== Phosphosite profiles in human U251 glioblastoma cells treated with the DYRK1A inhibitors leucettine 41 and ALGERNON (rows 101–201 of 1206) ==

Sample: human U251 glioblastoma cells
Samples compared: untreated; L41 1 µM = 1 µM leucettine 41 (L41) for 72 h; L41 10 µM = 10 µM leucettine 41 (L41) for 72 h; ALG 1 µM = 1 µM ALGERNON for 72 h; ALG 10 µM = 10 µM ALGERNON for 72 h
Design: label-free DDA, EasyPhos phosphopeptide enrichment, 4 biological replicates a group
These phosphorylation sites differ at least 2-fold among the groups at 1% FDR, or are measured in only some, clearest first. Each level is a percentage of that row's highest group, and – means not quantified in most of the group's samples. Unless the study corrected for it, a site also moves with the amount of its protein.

EHBP1 S964 [Q8NDI1] [untreated = 51, L41 1 µM = 35, L41 10 µM = 30, ALG 1 µM = 51, ALG 10 µM = 100]
TP53BP1 S265 [Q12888] [untreated = 83, L41 1 µM = 97, L41 10 µM = 100, ALG 1 µM = 64, ALG 10 µM = 32]
SPP1 S303 [P10451] [untreated = 100, L41 1 µM = 32, L41 10 µM = –, ALG 1 µM = 84, ALG 10 µM = 62]
GFAP S298 [P14136] [untreated = 46, L41 1 µM = 100, L41 10 µM = 86, ALG 1 µM = 50, ALG 10 µM = 21]
PDZRN3 S774 [Q9UPQ7] [untreated = 67, L41 1 µM = 82, L41 10 µM = 100, ALG 1 µM = 70, ALG 10 µM = 32]
ZYX S267 [Q15942] [untreated = 49, L41 1 µM = 37, L41 10 µM = 33, ALG 1 µM = 53, ALG 10 µM = 100]
ERGIC3 S116 [Q9Y282] [untreated = 100, L41 1 µM = 50, L41 10 µM = 21, ALG 1 µM = 59, ALG 10 µM = 55]
AKAP12 S514 [Q02952] [untreated = 44, L41 1 µM = 36, L41 10 µM = 34, ALG 1 µM = 46, ALG 10 µM = 100]
ZYX S281 [Q15942] [untreated = 46, L41 1 µM = 36, L41 10 µM = 32, ALG 1 µM = 58, ALG 10 µM = 100]
PRICKLE1 S624 [Q96MT3] [untreated = 100, L41 1 µM = 65, L41 10 µM = 25, ALG 1 µM = 88, ALG 10 µM = 56]
CLK1 T138 [P49759] [untreated = 15, L41 1 µM = 48, L41 10 µM = 84, ALG 1 µM = 58, ALG 10 µM = 100]
PRRT3 S928 [Q5FWE3] [untreated = 94, L41 1 µM = 92, L41 10 µM = 100, ALG 1 µM = 41, ALG 10 µM = 15]
CDH6 S786 [P55285] [untreated = 61, L41 1 µM = 99, L41 10 µM = 100, ALG 1 µM = 69, ALG 10 µM = 34]
COBLL1 S256 [Q53SF7] [untreated = 39, L41 1 µM = 42, L41 10 µM = 30, ALG 1 µM = 62, ALG 10 µM = 100]
POLR1G S136 [O15446] [untreated = 32, L41 1 µM = 14, L41 10 µM = 12, ALG 1 µM = 34, ALG 10 µM = 100]
GLCCI1 S105 [Q86VQ1] [untreated = 100, L41 1 µM = 56, L41 10 µM = –, ALG 1 µM = 83, ALG 10 µM = 29]
GLCCI1 S108 [Q86VQ1] [untreated = 100, L41 1 µM = 53, L41 10 µM = –, ALG 1 µM = 73, ALG 10 µM = 28]
DDX21 S89 [Q9NR30] [untreated = 59, L41 1 µM = 37, L41 10 µM = 36, ALG 1 µM = 66, ALG 10 µM = 100]
PSD4 S1019 [Q8NDX1] [untreated = 37, L41 1 µM = 100, L41 10 µM = 14, ALG 1 µM = 72, ALG 10 µM = 24]
COBLL1 S788 [Q53SF7] [untreated = 26, L41 1 µM = 37, L41 10 µM = 29, ALG 1 µM = 45, ALG 10 µM = 100]
NOP2 S786 [P46087] [untreated = 44, L41 1 µM = 33, L41 10 µM = 34, ALG 1 µM = 45, ALG 10 µM = 100]
LRP1 S4520 [Q07954] [untreated = 66, L41 1 µM = 87, L41 10 µM = 100, ALG 1 µM = 56, ALG 10 µM = 26]
PDHA1 S300 [P08559] [untreated = 48, L41 1 µM = 71, L41 10 µM = 100, ALG 1 µM = 34, ALG 10 µM = 28]
OGFR S525 [Q9NZT2] [untreated = 84, L41 1 µM = 87, L41 10 µM = 100, ALG 1 µM = 70, ALG 10 µM = 28]
OGFR T581 [Q9NZT2] [untreated = 97, L41 1 µM = 99, L41 10 µM = 100, ALG 1 µM = 68, ALG 10 µM = 31]
SIPA1L1 S1585 [O43166] [untreated = 66, L41 1 µM = 82, L41 10 µM = 100, ALG 1 µM = 31, ALG 10 µM = 12]
TNS3 S1154 [Q68CZ2] [untreated = 60, L41 1 µM = 50, L41 10 µM = 33, ALG 1 µM = 71, ALG 10 µM = 100]
PAICS S27 [P22234] [untreated = 41, L41 1 µM = 29, L41 10 µM = 36, ALG 1 µM = 44, ALG 10 µM = 100]
ANLN T194 [Q9NQW6] [untreated = 43, L41 1 µM = 37, L41 10 µM = 41, ALG 1 µM = 48, ALG 10 µM = 100]
CDC42EP4 S292 [Q9H3Q1] [untreated = 85, L41 1 µM = 100, L41 10 µM = 74, ALG 1 µM = 65, ALG 10 µM = 25]
CDC20 S41 [Q12834] [untreated = 33, L41 1 µM = 31, L41 10 µM = 50, ALG 1 µM = 41, ALG 10 µM = 100]
MIER1 S372 [Q8N108] [untreated = 62, L41 1 µM = 95, L41 10 µM = 100, ALG 1 µM = 69, ALG 10 µM = 20]
OGFR S585 [Q9NZT2] [untreated = 97, L41 1 µM = 99, L41 10 µM = 100, ALG 1 µM = 68, ALG 10 µM = 31]
EML4 T899 [Q9HC35] [untreated = 100, L41 1 µM = 67, L41 10 µM = 27, ALG 1 µM = 87, ALG 10 µM = 43]
HDAC5 S611 [Q9UQL6] [untreated = 56, L41 1 µM = 100, L41 10 µM = 92, ALG 1 µM = 66, ALG 10 µM = 32]
PPP1R12A S507 [O14974] [untreated = 29, L41 1 µM = 43, L41 10 µM = 44, ALG 1 µM = 100, ALG 10 µM = 34]
BCL9 S104 [O00512] [untreated = 41, L41 1 µM = 58, L41 10 µM = 100, ALG 1 µM = 79, ALG 10 µM = 26]
ATRX S1996 [P46100] [untreated = 82, L41 1 µM = 100, L41 10 µM = 97, ALG 1 µM = 62, ALG 10 µM = 31]
AKAP12 S483 [Q02952] [untreated = 44, L41 1 µM = 32, L41 10 µM = 34, ALG 1 µM = 52, ALG 10 µM = 100]
ARHGAP29 S930 [Q52LW3] [untreated = 84, L41 1 µM = 50, L41 10 µM = 30, ALG 1 µM = 91, ALG 10 µM = 100]
CDC42EP4 S295 [Q9H3Q1] [untreated = 92, L41 1 µM = 100, L41 10 µM = 90, ALG 1 µM = 70, ALG 10 µM = 26]
MAP1A S2106 [P78559] [untreated = 78, L41 1 µM = 100, L41 10 µM = 79, ALG 1 µM = 91, ALG 10 µM = 21]
PRC1 T481 [O43663] [untreated = 31, L41 1 µM = 32, L41 10 µM = 50, ALG 1 µM = 34, ALG 10 µM = 100]
SNRK S390 [Q9NRH2] [untreated = 49, L41 1 µM = 24, L41 10 µM = 37, ALG 1 µM = 51, ALG 10 µM = 100]
AHNAK S5735 [Q09666] [untreated = 49, L41 1 µM = 81, L41 10 µM = 100, ALG 1 µM = 38, ALG 10 µM = 32]
CDC6 S45 [Q99741] [untreated = 29, L41 1 µM = 18, L41 10 µM = –, ALG 1 µM = 32, ALG 10 µM = 100]
PDLIM5 S111 [Q96HC4] [untreated = 36, L41 1 µM = 27, L41 10 µM = 30, ALG 1 µM = 37, ALG 10 µM = 100]
LNPK S182 [Q9C0E8] [untreated = 31, L41 1 µM = 22, L41 10 µM = 23, ALG 1 µM = 27, ALG 10 µM = 100]
SYMPK S1243 [Q92797] [untreated = 69, L41 1 µM = 91, L41 10 µM = 100, ALG 1 µM = 58, ALG 10 µM = 29]
MYLK S1773 [Q15746] [untreated = 19, L41 1 µM = 33, L41 10 µM = 37, ALG 1 µM = 100, ALG 10 µM = 32]
OGFR S315 [Q9NZT2] [untreated = 93, L41 1 µM = 100, L41 10 µM = 96, ALG 1 µM = 72, ALG 10 µM = 37]
AKAP12 S381 [Q02952] [untreated = 93, L41 1 µM = 54, L41 10 µM = 34, ALG 1 µM = 81, ALG 10 µM = 100]
ITPR3 S934 [Q14573] [untreated = 61, L41 1 µM = 55, L41 10 µM = 58, ALG 1 µM = 25, ALG 10 µM = 100]
PTDSS2 S16 [Q9BVG9] [untreated = 100, L41 1 µM = 69, L41 10 µM = 29, ALG 1 µM = 87, ALG 10 µM = 55]
SIPA1L2 S383 [Q9P2F8] [untreated = 71, L41 1 µM = 98, L41 10 µM = 100, ALG 1 µM = 69, ALG 10 µM = 29]
CASKIN2 S471 [Q8WXE0] [untreated = 30, L41 1 µM = 55, L41 10 µM = 57, ALG 1 µM = 100, ALG 10 µM = 40]
ZFAND5 S48 [O76080] [untreated = 99, L41 1 µM = 76, L41 10 µM = 37, ALG 1 µM = 100, ALG 10 µM = 37]
ALG3 S13 [Q92685] [untreated = 67, L41 1 µM = 37, L41 10 µM = 28, ALG 1 µM = 49, ALG 10 µM = 100]
ALDOA S46 [P04075] [untreated = 49, L41 1 µM = 100, L41 10 µM = 51, ALG 1 µM = 82, ALG 10 µM = 31]
CAP1 S34 [Q01518] [untreated = 39, L41 1 µM = 33, L41 10 µM = 42, ALG 1 µM = 50, ALG 10 µM = 100]
PABIR1 S189 [Q96E09] [untreated = 100, L41 1 µM = 59, L41 10 µM = 28, ALG 1 µM = 68, ALG 10 µM = 26]
CALU S69 [O43852] [untreated = 62, L41 1 µM = 30, L41 10 µM = –, ALG 1 µM = 60, ALG 10 µM = 100]
IFI16 S153 [Q16666] [untreated = 100, L41 1 µM = 90, L41 10 µM = 99, ALG 1 µM = 68, ALG 10 µM = 38]
GOLIM4 S538 [O00461] [untreated = 100, L41 1 µM = 47, L41 10 µM = 18, ALG 1 µM = 63, ALG 10 µM = 57]
CAPS S160 [Q13938] [untreated = 66, L41 1 µM = 92, L41 10 µM = 100, ALG 1 µM = 26, ALG 10 µM = 89]
ARHGAP23 S423 [Q9P227] [untreated = 82, L41 1 µM = 100, L41 10 µM = 95, ALG 1 µM = 67, ALG 10 µM = 35]
EIF2S2 S105 [P20042] [untreated = 95, L41 1 µM = 59, L41 10 µM = 30, ALG 1 µM = 60, ALG 10 µM = 100]
TOM1 S359 [O60784] [untreated = 35, L41 1 µM = 66, L41 10 µM = 100, ALG 1 µM = 48, ALG 10 µM = 26]
MYBBP1A T1244 [Q9BQG0] [untreated = 43, L41 1 µM = 22, L41 10 µM = 24, ALG 1 µM = 56, ALG 10 µM = 100]
MIER1 S369 [Q8N108] [untreated = 66, L41 1 µM = 99, L41 10 µM = 100, ALG 1 µM = 77, ALG 10 µM = 22]
MPZL1 S210 [O95297] [untreated = 52, L41 1 µM = 35, L41 10 µM = 35, ALG 1 µM = 56, ALG 10 µM = 100]
FUNDC2 S151 [Q9BWH2] [untreated = 32, L41 1 µM = 66, L41 10 µM = 23, ALG 1 µM = 100, ALG 10 µM = 33]
MYBBP1A S1232 [Q9BQG0] [untreated = 51, L41 1 µM = 26, L41 10 µM = 29, ALG 1 µM = 51, ALG 10 µM = 100]
MCC S120 [P23508] [untreated = 51, L41 1 µM = 72, L41 10 µM = 100, ALG 1 µM = 44, ALG 10 µM = 27]
STAT5B S193 [P51692] [untreated = 50, L41 1 µM = 30, L41 10 µM = 46, ALG 1 µM = 46, ALG 10 µM = 100]
PRR11 S307 [Q96HE9] [untreated = 44, L41 1 µM = 29, L41 10 µM = 35, ALG 1 µM = 55, ALG 10 µM = 100]
SMAD1 S463 [Q15797] [untreated = 41, L41 1 µM = 51, L41 10 µM = 100, ALG 1 µM = 38, ALG 10 µM = 28]
TP53BP1 S831 [Q12888] [untreated = 86, L41 1 µM = 94, L41 10 µM = 100, ALG 1 µM = 75, ALG 10 µM = 38]
CDC20 T106 [Q12834] [untreated = 40, L41 1 µM = 31, L41 10 µM = 49, ALG 1 µM = 38, ALG 10 µM = 100]
ANLN S182 [Q9NQW6] [untreated = 46, L41 1 µM = 38, L41 10 µM = 47, ALG 1 µM = 51, ALG 10 µM = 100]
SOX13 S310 [Q9UN79] [untreated = 47, L41 1 µM = 67, L41 10 µM = 100, ALG 1 µM = 49, ALG 10 µM = 35]
ERBIN S852 [Q96RT1] [untreated = 71, L41 1 µM = 99, L41 10 µM = 100, ALG 1 µM = 74, ALG 10 µM = 39]
PLIN3 S130 [O60664] [untreated = 28, L41 1 µM = 55, L41 10 µM = 27, ALG 1 µM = 100, ALG 10 µM = 22]
TNS3 S660 [Q68CZ2] [untreated = 68, L41 1 µM = 57, L41 10 µM = 37, ALG 1 µM = 73, ALG 10 µM = 100]
HECTD1 S1533 [Q9ULT8] [untreated = 49, L41 1 µM = 74, L41 10 µM = 100, ALG 1 µM = 55, ALG 10 µM = 35]
MYBBP1A T1227 [Q9BQG0] [untreated = 38, L41 1 µM = 36, L41 10 µM = 24, ALG 1 µM = 45, ALG 10 µM = 100]
LRP1 S4523 [Q07954] [untreated = 69, L41 1 µM = 83, L41 10 µM = 100, ALG 1 µM = 56, ALG 10 µM = 26]
SRRM2 T2329 [Q9UQ35] [untreated = 37, L41 1 µM = 34, L41 10 µM = 49, ALG 1 µM = 36, ALG 10 µM = 100]
IRS1 S1078 [P35568] [untreated = 54, L41 1 µM = 46, L41 10 µM = 37, ALG 1 µM = 47, ALG 10 µM = 100]
MICAL3 S1701 [Q7RTP6] [untreated = 58, L41 1 µM = 48, L41 10 µM = 30, ALG 1 µM = 61, ALG 10 µM = 100]
EGFR S1064 [P00533] [untreated = 50, L41 1 µM = 44, L41 10 µM = 33, ALG 1 µM = 65, ALG 10 µM = 100]
AHNAK S135 [Q09666] [untreated = 39, L41 1 µM = 33, L41 10 µM = 33, ALG 1 µM = 100, ALG 10 µM = 32]
RIF1 S2260 [Q5UIP0] [untreated = 47, L41 1 µM = 36, L41 10 µM = 37, ALG 1 µM = 47, ALG 10 µM = 100]
HMGA1 S36 [P17096] [untreated = 61, L41 1 µM = 31, L41 10 µM = 28, ALG 1 µM = 52, ALG 10 µM = 100]
CDC20 T55 and/or T59 [Q12834] [untreated = 41, L41 1 µM = 26, L41 10 µM = 45, ALG 1 µM = 51, ALG 10 µM = 100]
MAP1A S1654 [P78559] [untreated = 67, L41 1 µM = 100, L41 10 µM = 77, ALG 1 µM = 62, ALG 10 µM = 26]
OSBPL11 S189 [Q9BXB4] [untreated = 71, L41 1 µM = 53, L41 10 µM = 34, ALG 1 µM = 42, ALG 10 µM = 100]
SMAD1 S465 [Q15797] [untreated = 41, L41 1 µM = 51, L41 10 µM = 100, ALG 1 µM = 38, ALG 10 µM = 29]
EMD S8 [P50402] [untreated = 49, L41 1 µM = 36, L41 10 µM = 28, ALG 1 µM = 44, ALG 10 µM = 100]
TICRR S923 [Q7Z2Z1] [untreated = 26, L41 1 µM = 36, L41 10 µM = 50, ALG 1 µM = 45, ALG 10 µM = 100]
RRN3 S170 and/or S172 [Q9NYV6] [untreated = 100, L41 1 µM = 44, L41 10 µM = 30, ALG 1 µM = 71, ALG 10 µM = 91]